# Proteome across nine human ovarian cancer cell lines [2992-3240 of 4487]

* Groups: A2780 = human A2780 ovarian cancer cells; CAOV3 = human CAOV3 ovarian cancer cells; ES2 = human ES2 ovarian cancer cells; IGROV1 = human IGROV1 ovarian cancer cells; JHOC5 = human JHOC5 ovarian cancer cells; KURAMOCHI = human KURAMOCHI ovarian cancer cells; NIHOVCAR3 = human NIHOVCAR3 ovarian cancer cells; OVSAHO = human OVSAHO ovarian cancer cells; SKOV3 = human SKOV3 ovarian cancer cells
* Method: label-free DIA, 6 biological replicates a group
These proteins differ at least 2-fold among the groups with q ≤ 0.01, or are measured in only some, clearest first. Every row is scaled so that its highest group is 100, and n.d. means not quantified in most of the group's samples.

Symbol,Description,A2780,CAOV3,ES2,IGROV1,JHOC5,KURAMOCHI,NIHOVCAR3,OVSAHO,SKOV3
IFNGR1,Interferon gamma receptor 1,n.d.,100,n.d.,n.d.,n.d.,n.d.,n.d.,16,n.d.
ZZEF1,Zinc finger ZZ-type and EF-hand domain-containing protein 1,57,53,55,61,44,100,n.d.,23,n.d.
ATP5F1D,"ATP synthase F(1) complex subunit delta, mitochondrial",72,63,47,66,50,62,49,100,81
RBBP7,Histone-binding protein RBBP7,55,49,100,80,69,48,48,62,68
IGFBP3,Insulin-like growth factor-binding protein 3,n.d.,n.d.,n.d.,35,n.d.,n.d.,36,n.d.,100
PGS1,"CDP-diacylglycerol--glycerol-3-phosphate 3-phosphatidyltransferase, mitochondrial",34,100,24,16,81,n.d.,57,68,n.d.
NDUFB6,NADH dehydrogenase [ubiquinone] 1 beta subcomplex subunit 6,42,66,36,15,52,62,51,100,38
HNRNPH1,Heterogeneous nuclear ribonucleoprotein H,77,39,64,86,83,100,57,64,59
TNPO3,Transportin-3,64,91,81,86,61,89,63,100,50
AKAP8,A-kinase anchor protein 8,72,83,45,92,58,52,23,100,57
TFCP2,Alpha-globin transcription factor CP2,100,30,60,67,51,n.d.,30,26,50
ASCC3,Activating signal cointegrator 1 complex subunit 3,87,42,91,68,100,51,69,40,71
KIAA0930,Uncharacterized protein KIAA0930,21,n.d.,27,n.d.,34,n.d.,72,100,n.d.
AK5,Adenylate kinase isoenzyme 5,n.d.,n.d.,100,n.d.,37,n.d.,n.d.,n.d.,n.d.
RPAP3,RNA polymerase II-associated protein 3,84,50,66,73,74,68,100,54,86
POLR3D,DNA-directed RNA polymerase III subunit RPC4,100,n.d.,78,31,63,31,65,30,35
TMT1B,Thiol S-methyltransferase TMT1B,78,56,n.d.,n.d.,43,100,27,21,33
RBM27,RNA-binding protein 27,94,100,77,38,84,68,79,85,55
MTA3,Metastasis-associated protein MTA3,88,83,57,100,36,68,72,37,72
SCML2,Sex comb on midleg-like protein 2,100,51,n.d.,45,32,n.d.,n.d.,n.d.,23
TUBGCP2,Gamma-tubulin complex component 2,78,53,89,95,94,47,45,84,100
AKT1,RAC-alpha serine/threonine-protein kinase,64,100,56,46,46,92,40,82,71
RAB2B,Ras-related protein Rab-2B,58,95,31,42,20,100,23,36,n.d.
TEX264,Testis-expressed protein 264,74,89,71,100,93,41,24,71,78
TTC4,Tetratricopeptide repeat protein 4,57,55,100,55,76,40,55,59,41
PPP4R3B/PPP4R3A,Serine/threonine-protein phosphatase 4 regulatory subunit 3B,81,100,55,72,52,43,85,43,53
LMBR1,Limb region 1 protein homolog,46,61,32,24,19,58,49,100,n.d.
GOLM1,Golgi membrane protein 1,33,68,66,100,52,44,55,76,99
ERGIC3,Endoplasmic reticulum-Golgi intermediate compartment protein 3,45,42,53,48,64,51,97,41,100
CYFIP2,Cytoplasmic FMR1-interacting protein 2,16,47,27,69,100,92,83,49,58
LDLR,Low-density lipoprotein receptor,100,33,48,26,35,n.d.,45,45,30
RASAL1,RasGAP-activating-like protein 1,n.d.,17,n.d.,n.d.,n.d.,n.d.,n.d.,100,n.d.
ERBIN,Erbin,n.d.,56,38,37,62,24,29,23,100
LHPP,Phospholysine phosphohistidine inorganic pyrophosphate phosphatase,n.d.,51,n.d.,n.d.,n.d.,100,26,92,27
FAM107B,Protein FAM107B,n.d.,100,n.d.,65,72,22,n.d.,34,30
AP1S2,AP-1 complex subunit sigma-2,n.d.,28,29,59,28,34,n.d.,n.d.,100
RBM6,RNA-binding protein 6,59,31,35,33,30,21,100,44,31
NUP58,Nucleoporin p58/p45,100,42,60,74,83,62,31,36,24
AK6,Adenylate kinase isoenzyme 6,97,99,100,42,63,n.d.,47,49,83
PGPEP1,Pyroglutamyl-peptidase 1,n.d.,26,n.d.,25,n.d.,n.d.,n.d.,100,n.d.
DHRS7B,Dehydrogenase/reductase SDR family member 7B,45,58,28,70,45,97,100,45,28
PRMT6,Protein arginine N-methyltransferase 6,16,n.d.,29,12,55,100,34,70,73
NCOR2,Nuclear receptor corepressor 2,40,24,100,48,40,35,50,32,33
TBC1D10B,TBC1 domain family member 10B,72,100,83,79,81,87,39,46,96
PPP6R3,Serine/threonine-protein phosphatase 6 regulatory subunit 3,85,74,63,82,57,57,100,47,55
L2HGDH,"L-2-hydroxyglutarate dehydrogenase, mitochondrial",73,71,34,85,64,60,100,85,47
DUSP12,Dual specificity protein phosphatase 12,100,n.d.,86,50,84,51,62,66,45
MICALL1,MICAL-like protein 1,29,65,29,39,62,100,22,n.d.,73
ENSA,Alpha-endosulfine,81,74,47,59,42,100,51,53,41
TMEM209,Transmembrane protein 209,94,62,66,100,55,94,65,95,32
CYP2S1,Cytochrome P450 2S1,n.d.,100,20,24,49,27,26,38,n.d.
BABAM1,BRISC and BRCA1-A complex member 1,80,54,55,68,51,55,32,100,65
PPP2R1A,Serine/threonine-protein phosphatase 2A 65 kDa regulatory subunit A alpha isoform,61,76,59,79,82,75,43,62,100
AJUBA,LIM domain-containing protein ajuba,n.d.,59,100,15,79,37,n.d.,n.d.,96
APPL2,DCC-interacting protein 13-beta,n.d.,n.d.,n.d.,21,79,56,49,46,100
PRORP,Mitochondrial ribonuclease P catalytic subunit,66,n.d.,52,45,55,100,71,19,n.d.
SLC27A4,Long-chain fatty acid transport protein 4,67,40,66,69,49,85,99,46,100
LRRC41,Leucine-rich repeat-containing protein 41,83,91,53,100,32,62,48,n.d.,n.d.
TIMM17B,Mitochondrial import inner membrane translocase subunit Tim17-B,93,75,56,100,66,29,n.d.,71,38
SPAST,Spastin,100,23,61,38,26,47,32,27,46
WDR54,WD repeat-containing protein 54,32,n.d.,55,28,29,46,34,24,100
SESN2,Sestrin-2,72,77,n.d.,49,100,56,n.d.,81,23
SH2D5,SH2 domain-containing protein 5,n.d.,n.d.,n.d.,15,100,n.d.,n.d.,n.d.,n.d.
COMMD4,COMM domain-containing protein 4,60,46,70,53,100,30,77,73,96
CFAP298,Cilia- and flagella-associated protein 298,62,24,56,38,45,68,100,62,38
NAF1,H/ACA ribonucleoprotein complex non-core subunit NAF1,90,28,100,77,64,19,81,56,41
IFI44,Interferon-induced protein 44,n.d.,18,23,n.d.,n.d.,100,n.d.,n.d.,n.d.
GALNT3,Polypeptide N-acetylgalactosaminyltransferase 3,n.d.,80,n.d.,n.d.,n.d.,n.d.,100,40,n.d.
NME2,Nucleoside diphosphate kinase B,47,68,79,70,100,93,80,73,94
LIMCH1,LIM and calponin homology domains-containing protein 1,n.d.,62,n.d.,100,63,40,35,53,47
SP100,Nuclear autoantigen Sp-100,40,84,100,67,58,67,20,27,49
SLC44A1,Choline transporter-like protein 1,100,53,52,45,44,32,37,31,76
TIMM44,Mitochondrial import inner membrane translocase subunit TIM44,100,67,48,65,60,66,59,81,60
COL9A2,Collagen alpha-2(IX) chain,n.d.,n.d.,n.d.,n.d.,n.d.,26,n.d.,100,n.d.
XXYLT1,Xyloside xylosyltransferase 1,82,73,n.d.,24,n.d.,57,100,76,68
USP25,Ubiquitin carboxyl-terminal hydrolase 25,48,n.d.,29,47,33,69,100,n.d.,65
ARF4,ADP-ribosylation factor 4,43,100,60,46,82,77,55,73,88
IFIT1,Antiviral innate immune response effector IFIT1,100,35,n.d.,17,n.d.,58,n.d.,21,10
CNNM4,Metal transporter CNNM4,79,43,68,50,52,n.d.,100,32,14
CASP1,Caspase-1,100,19,n.d.,n.d.,n.d.,n.d.,n.d.,14,n.d.
C5orf24,UPF0461 protein C5orf24,66,27,39,92,32,55,32,100,60
RAE1,mRNA export factor RAE1,68,48,81,70,73,76,92,100,58
LYPLAL1,Lysophospholipase-like protein 1,n.d.,32,100,40,n.d.,n.d.,n.d.,n.d.,31
NEK9,Serine/threonine-protein kinase Nek9,100,46,87,75,95,64,55,71,86
FOXK1,Forkhead box protein K1,79,44,100,91,81,57,56,75,41
VPS53,Vacuolar protein sorting-associated protein 53 homolog,92,81,100,70,81,96,67,99,31
GTPBP1,GTP-binding protein 1,100,88,71,59,51,79,44,60,54
NDUFS3,"NADH dehydrogenase [ubiquinone] iron-sulfur protein 3, mitochondrial",90,69,55,66,63,48,62,100,63
SLU7,Pre-mRNA-splicing factor SLU7,52,100,59,49,57,54,94,95,31
HEXIM1,Protein HEXIM1,44,95,34,73,84,53,78,78,100
TSPYL5,Testis-specific Y-encoded-like protein 5,n.d.,33,n.d.,n.d.,n.d.,100,n.d.,66,n.d.
GPC4,Glypican-4,40,28,22,24,60,100,33,31,52
PIGS,GPI-anchor transamidase component PIGS,40,62,36,76,38,100,68,45,65
WASHC2A,WASH complex subunit 2A,52,66,58,47,71,33,40,47,100
TXNRD2,"Thioredoxin reductase 2, mitochondrial",48,100,34,37,33,53,62,53,53
SMG9,Nonsense-mediated mRNA decay factor SMG9,60,88,91,33,100,75,44,48,61
ACBD7,Acyl-CoA-binding domain-containing protein 7,86,100,n.d.,27,n.d.,57,43,93,n.d.
ALG6,"Dolichyl pyrophosphate Man9GlcNAc2 alpha-1,3-glucosyltransferase",27,97,31,66,46,100,37,86,50
PBK,Lymphokine-activated killer T-cell-originated protein kinase,45,58,67,57,100,37,59,30,65
SEC11C,Signal peptidase complex catalytic subunit SEC11C,16,n.d.,n.d.,n.d.,100,n.d.,n.d.,46,n.d.
GGA2,ADP-ribosylation factor-binding protein GGA2,94,31,n.d.,46,28,100,n.d.,35,56
HSBP1,Heat shock factor-binding protein 1,22,n.d.,43,33,100,47,30,34,82
TMEM230,Transmembrane protein 230,35,100,73,44,73,38,37,80,62
OTUD6B,Deubiquitinase OTUD6B,43,54,82,42,59,100,80,39,35
STARD13,StAR-related lipid transfer protein 13,n.d.,n.d.,100,n.d.,n.d.,n.d.,n.d.,n.d.,23
ANAPC1,Anaphase-promoting complex subunit 1,100,51,86,90,91,71,89,90,31
SERPINB8,Serpin B8,n.d.,38,100,n.d.,62,n.d.,21,35,37
ASMTL,Probable bifunctional dTTP/UTP pyrophosphatase/methyltransferase protein,84,41,53,68,67,60,100,75,55
LZIC,Protein LZIC,41,40,39,54,70,100,84,75,98
PDP1,"[Pyruvate dehydrogenase [acetyl-transferring]]-phosphatase 1, mitochondrial",n.d.,39,75,27,40,100,25,33,33
RABGAP1L,Rab GTPase-activating protein 1-like,41,n.d.,22,25,27,100,58,29,58
PKLR,Pyruvate kinase PKLR,21,49,34,47,65,100,75,40,67
PLEKHO2,Pleckstrin homology domain-containing family O member 2,34,100,70,51,n.d.,98,16,n.d.,72
LIG3,DNA ligase 3,100,48,77,70,88,49,85,94,84
ABCB7,"Iron-sulfur clusters transporter ABCB7, mitochondrial",56,75,58,37,76,74,85,100,46
RIPOR1,Rho family-interacting cell polarization regulator 1,22,n.d.,49,36,100,39,34,32,32
GCSH,"Glycine cleavage system H protein, mitochondrial",100,59,66,88,53,93,45,66,56
TOR1A,Torsin-1A,85,26,80,59,57,50,100,41,60
CDC16,Cell division cycle protein 16 homolog,76,53,76,62,93,68,32,100,55
GSTT2/GSTT2B,Glutathione S-transferase theta-2,n.d.,100,26,n.d.,n.d.,n.d.,n.d.,n.d.,n.d.
MOCS3,Adenylyltransferase and sulfurtransferase MOCS3,30,50,43,52,36,72,100,93,40
RAB8A,Ras-related protein Rab-8A,62,89,60,70,59,45,49,98,100
YIPF3,Protein YIPF3,49,100,56,43,38,49,61,57,48
SEC24B,Protein transport protein Sec24B,81,42,44,81,49,60,100,53,51
MAP7,Ensconsin,n.d.,100,n.d.,35,54,n.d.,73,27,n.d.
TM9SF1,Transmembrane 9 superfamily member 1,41,65,41,45,67,100,58,46,31
UBA7,Ubiquitin-like modifier-activating enzyme 7,68,34,n.d.,n.d.,n.d.,100,n.d.,28,n.d.
DR1,Protein Dr1,50,68,100,58,74,75,47,100,48
MORC2,ATPase MORC2,66,73,95,86,89,81,100,32,87
MTOR,Serine/threonine-protein kinase mTOR,60,59,49,40,60,94,100,78,61
DNAJC3,DnaJ homolog subfamily C member 3,50,49,29,37,49,54,41,100,44
SIRT1,NAD-dependent protein deacetylase sirtuin-1,100,20,n.d.,84,n.d.,n.d.,40,n.d.,n.d.
POLR1B,DNA-directed RNA polymerase I subunit RPA2,64,45,93,88,100,55,85,57,51
POLA2,DNA polymerase alpha subunit B,82,35,100,80,78,n.d.,n.d.,50,44
UBE2R2,Ubiquitin-conjugating enzyme E2 R2,87,43,71,52,69,34,84,55,100
CNTNAP1,Contactin-associated protein 1,100,n.d.,n.d.,n.d.,49,45,n.d.,n.d.,n.d.
ZC3H14,Zinc finger CCCH domain-containing protein 14,72,100,73,95,79,66,47,57,75
PPP3CA,Protein phosphatase 3 catalytic subunit alpha,n.d.,47,66,40,35,95,46,60,100
GOSR2,Golgi SNAP receptor complex member 2,n.d.,73,33,33,79,48,43,55,100
TXLNA,Alpha-taxilin,51,76,54,59,100,57,49,69,61
TTI1,TELO2-interacting protein 1 homolog,85,35,92,85,80,85,100,82,43
CUL2,Cullin-2,52,55,78,58,64,100,49,81,54
PEX14,Peroxisomal membrane protein PEX14,78,46,51,61,61,100,96,84,49
UBIAD1,UbiA prenyltransferase domain-containing protein 1,26,21,32,23,44,n.d.,100,21,n.d.
ARHGEF7,Rho guanine nucleotide exchange factor 7,64,45,31,91,85,64,52,100,52
NAA25,"N-alpha-acetyltransferase 25, NatB auxiliary subunit",96,57,75,44,68,60,100,46,49
MLF2,Myeloid leukemia factor 2,60,100,52,64,65,42,47,42,24
PRKAR1B,cAMP-dependent protein kinase type I-beta regulatory subunit,53,61,80,n.d.,35,24,27,100,n.d.
XPNPEP3,Xaa-Pro aminopeptidase 3,64,100,61,53,58,33,62,38,37
NTMT1,N-terminal Xaa-Pro-Lys N-methyltransferase 1,82,20,100,81,55,58,84,32,57
DOCK1,Dedicator of cytokinesis protein 1,100,66,33,58,24,43,n.d.,84,91
SLC33A1,Acetyl-coenzyme A transporter 1,58,95,52,41,55,49,86,100,67
TMEM192,Transmembrane protein 192,91,70,36,100,47,91,59,84,62
PTDSS1,Phosphatidylserine synthase 1,75,78,73,34,97,100,91,72,76
PPP2R5C,Serine/threonine-protein phosphatase 2A 56 kDa regulatory subunit gamma isoform,48,100,83,65,26,63,60,32,59
AMIGO2,Amphoterin-induced protein 2,100,54,18,26,38,n.d.,33,n.d.,47
LPCAT3,Lysophospholipid acyltransferase 5,45,100,32,43,43,34,n.d.,44,38
GALT,Galactose-1-phosphate uridylyltransferase,28,n.d.,n.d.,35,31,100,36,52,86
LOXL2,Lysyl oxidase homolog 2,n.d.,n.d.,24,n.d.,95,n.d.,n.d.,n.d.,100
CHMP4A,Charged multivesicular body protein 4a,76,66,44,85,100,61,74,62,47
TM9SF2,Transmembrane 9 superfamily member 2,54,79,40,77,59,47,55,100,84
RHOA,Transforming protein RhoA,34,57,100,62,69,80,83,57,98
MLST8,Target of rapamycin complex subunit LST8,76,70,41,38,56,100,88,60,36
RPL22,Large ribosomal subunit protein eL22,70,75,80,50,71,67,100,78,78
QTRT2,Queuine tRNA-ribosyltransferase accessory subunit 2,39,71,84,82,66,51,100,92,35
GTF2B,Transcription initiation factor IIB,76,71,100,71,83,63,67,52,38
FXR2,RNA-binding protein FXR2,65,83,73,87,47,100,37,54,38
PPP2R5D,Serine/threonine-protein phosphatase 2A 56 kDa regulatory subunit delta isoform,47,100,47,62,57,62,40,66,100
CASP8,Caspase-8,88,53,92,39,96,83,94,46,100
DNAJB2,DnaJ homolog subfamily B member 2,n.d.,27,26,n.d.,55,100,53,36,58
OPLAH,5-oxoprolinase,75,100,n.d.,94,n.d.,n.d.,37,77,n.d.
TGFB1,Transforming growth factor beta-1 proprotein,29,100,n.d.,n.d.,n.d.,n.d.,n.d.,n.d.,14
CRTC2,CREB-regulated transcription coactivator 2,74,64,95,86,56,100,94,90,30
RAP1B/RAP1A,Ras-related protein Rap-1b,71,47,70,69,83,66,54,63,100
NOP16,Nucleolar protein 16,58,64,78,68,51,30,70,100,50
EHD3,EH domain-containing protein 3,34,41,n.d.,44,n.d.,87,87,100,n.d.
MAP4K3,Mitogen-activated protein kinase kinase kinase kinase 3,n.d.,42,47,100,22,53,25,n.d.,64
ZBTB21,Zinc finger and BTB domain-containing protein 21,100,48,88,76,n.d.,26,50,63,n.d.
NSA2,Ribosome biogenesis protein NSA2 homolog,54,67,100,65,55,35,60,51,39
TMLHE,"Trimethyllysine dioxygenase, mitochondrial",88,41,47,32,38,63,61,100,61
COG6,Conserved oligomeric Golgi complex subunit 6,51,33,40,50,27,100,40,31,80
GMPR2,GMP reductase 2,44,90,62,100,45,97,93,62,55
DUS1L,tRNA-dihydrouridine(16/17) synthase [NAD(P)(+)]-like,64,78,100,60,74,n.d.,78,97,41
TMEM59,Transmembrane protein 59,n.d.,100,n.d.,n.d.,n.d.,21,n.d.,n.d.,n.d.
TMED1,Transmembrane emp24 domain-containing protein 1,54,100,37,63,31,29,50,67,42
CPSF1,Cleavage and polyadenylation specificity factor subunit 1,77,68,70,100,70,48,77,74,66
SMAD4,Mothers against decapentaplegic homolog 4,100,61,48,31,38,n.d.,28,58,71
RFC5,Replication factor C subunit 5,84,81,100,88,74,54,67,48,65
DCUN1D1,DCN1-like protein 1,45,70,47,48,52,51,100,58,52
TIMMDC1,"Complex I assembly factor TIMMDC1, mitochondrial",50,100,43,30,46,35,89,24,42
DDX20,Probable ATP-dependent RNA helicase DDX20,100,49,81,71,68,33,68,69,58
WAC,WW domain-containing adapter protein with coiled-coil,100,57,54,70,29,80,49,44,44
LMAN2L,VIP36-like protein,36,61,29,35,53,100,77,37,47
PYCARD,Apoptosis-associated speck-like protein containing a CARD,n.d.,100,n.d.,n.d.,n.d.,n.d.,24,n.d.,n.d.
RRS1,Ribosome biogenesis regulatory protein homolog,51,63,100,78,71,49,65,52,53
PM20D2,Xaa-Arg dipeptidase,47,100,65,92,74,46,67,n.d.,95
MTX2,Metaxin-2,49,80,42,68,41,100,55,58,53
ATP6V1D,V-type proton ATPase subunit D,62,100,45,50,77,42,96,52,57
GIPC1,PDZ domain-containing protein GIPC1,43,76,50,84,57,57,57,90,100
LSM14B,Protein LSM14 homolog B,51,32,82,47,58,34,48,83,100
TBCEL,Tubulin-specific chaperone cofactor E-like protein,89,n.d.,16,45,84,100,40,n.d.,n.d.
PPP1R10,Serine/threonine-protein phosphatase 1 regulatory subunit 10,100,85,92,83,68,49,89,45,45
STARD3NL,STARD3 N-terminal-like protein,n.d.,100,18,n.d.,33,14,n.d.,n.d.,n.d.
LLPH,Protein LLP homolog,75,41,100,53,59,24,84,55,41
HNRNPLL,Heterogeneous nuclear ribonucleoprotein L-like,80,50,64,100,n.d.,70,48,73,51
ZNHIT6,Box C/D snoRNA protein 1,n.d.,n.d.,100,23,91,n.d.,65,45,33
PPP1R9B,Neurabin-2,94,100,39,95,43,36,n.d.,73,77
NSUN4,5-cytosine rRNA methyltransferase NSUN4,34,68,59,64,52,100,61,78,69
TACO1,Translational activator of cytochrome c oxidase 1,53,81,76,56,100,48,70,73,61
PARD3,Partitioning defective 3 homolog,36,31,51,50,77,100,37,46,50
EFHD1,EF-hand domain-containing protein D1,n.d.,56,n.d.,n.d.,n.d.,95,100,37,n.d.
PPP4R1,Serine/threonine-protein phosphatase 4 regulatory subunit 1,71,60,65,42,48,34,100,54,93
TCIRG1,V-type proton ATPase 116 kDa subunit a 3,23,78,n.d.,58,44,100,n.d.,46,67
BPHL,Serine hydrolase BPHL,46,45,40,79,30,100,n.d.,66,88
WDR4,tRNA (guanine-N(7)-)-methyltransferase non-catalytic subunit WDR4,74,38,82,47,74,64,75,68,100
NMT2,Glycylpeptide N-tetradecanoyltransferase 2,22,29,100,n.d.,10,28,n.d.,26,50
HEATR5A,HEAT repeat-containing protein 5A,n.d.,75,48,27,45,100,n.d.,n.d.,35
BCAP29,B-cell receptor-associated protein 29,n.d.,n.d.,100,23,71,84,n.d.,58,33
DPH2,2-(3-amino-3-carboxypropyl)histidine synthase subunit 2,34,40,57,33,65,44,53,100,n.d.
MPRIP,Myosin phosphatase Rho-interacting protein,36,55,59,55,40,63,60,37,100
CASTOR2,Cytosolic arginine sensor for mTORC1 subunit 2,n.d.,n.d.,n.d.,25,n.d.,100,n.d.,75,n.d.
GTF2H4,General transcription factor IIH subunit 4,72,51,100,47,84,34,54,52,84
PRP4K,Serine/threonine-protein kinase PRP4 homolog,92,34,94,79,61,75,57,100,72
MAPRE3,Microtubule-associated protein RP/EB family member 3,56,93,65,49,89,62,100,41,99
MFN2,Mitofusin-2,41,44,58,45,93,100,91,50,89
CDH1,Cadherin-1,n.d.,100,n.d.,n.d.,n.d.,n.d.,51,38,n.d.
CGN,Cingulin,47,59,n.d.,63,27,43,100,30,n.d.
QNG1,Queuosine 5'-phosphate N-glycosylase/hydrolase,n.d.,64,n.d.,100,46,32,n.d.,43,64
PIEZO1,Piezo-type mechanosensitive ion channel component 1,47,63,27,47,47,88,n.d.,n.d.,100
NRBP2,Nuclear receptor-binding protein 2,n.d.,68,n.d.,n.d.,16,100,n.d.,43,n.d.
POLD2,DNA polymerase delta subunit 2,100,40,69,66,66,33,56,46,37
ARNT,Aryl hydrocarbon receptor nuclear translocator,100,n.d.,26,52,39,52,41,33,30
PTPN6,Tyrosine-protein phosphatase non-receptor type 6,36,86,n.d.,46,100,30,58,35,n.d.
PRPF38B,Pre-mRNA-splicing factor 38B,71,100,57,58,49,54,28,66,38
SYNE2,Nesprin-2,17,32,30,55,40,60,100,27,64
SPOCK2,Testican-2,n.d.,100,n.d.,n.d.,n.d.,n.d.,28,n.d.,n.d.
DNMBP,Dynamin-binding protein,n.d.,n.d.,31,26,15,100,30,42,n.d.
WASH6P,WAS protein family homolog 6,66,n.d.,93,n.d.,100,18,n.d.,51,56
PIK3CB,"Phosphatidylinositol 4,5-bisphosphate 3-kinase catalytic subunit beta isoform",36,27,49,36,24,73,66,100,83
SPCS2,Signal peptidase complex subunit 2,93,94,65,48,100,76,66,68,60
RIPK1,Receptor-interacting serine/threonine-protein kinase 1,55,40,46,37,66,58,52,50,100
WASL,Actin nucleation-promoting factor WASL,56,80,51,78,47,80,44,100,49
EP400,E1A-binding protein p400,100,78,45,73,42,31,75,88,n.d.
ACSS1,"Acetyl-coenzyme A synthetase 2-like, mitochondrial",n.d.,62,n.d.,n.d.,21,n.d.,100,n.d.,24
SUN1,SUN domain-containing protein 1,80,33,54,100,57,81,84,45,56
METTL3,N(6)-adenosine-methyltransferase catalytic subunit METTL3,100,51,72,61,68,61,78,75,43
SREK1,Splicing regulatory glutamine/lysine-rich protein 1,100,39,53,66,56,37,42,56,33
EXOC7,Exocyst complex component 7,54,90,48,75,77,70,87,73,100
NUB1,NEDD8 ultimate buster 1,85,46,63,54,30,94,52,100,60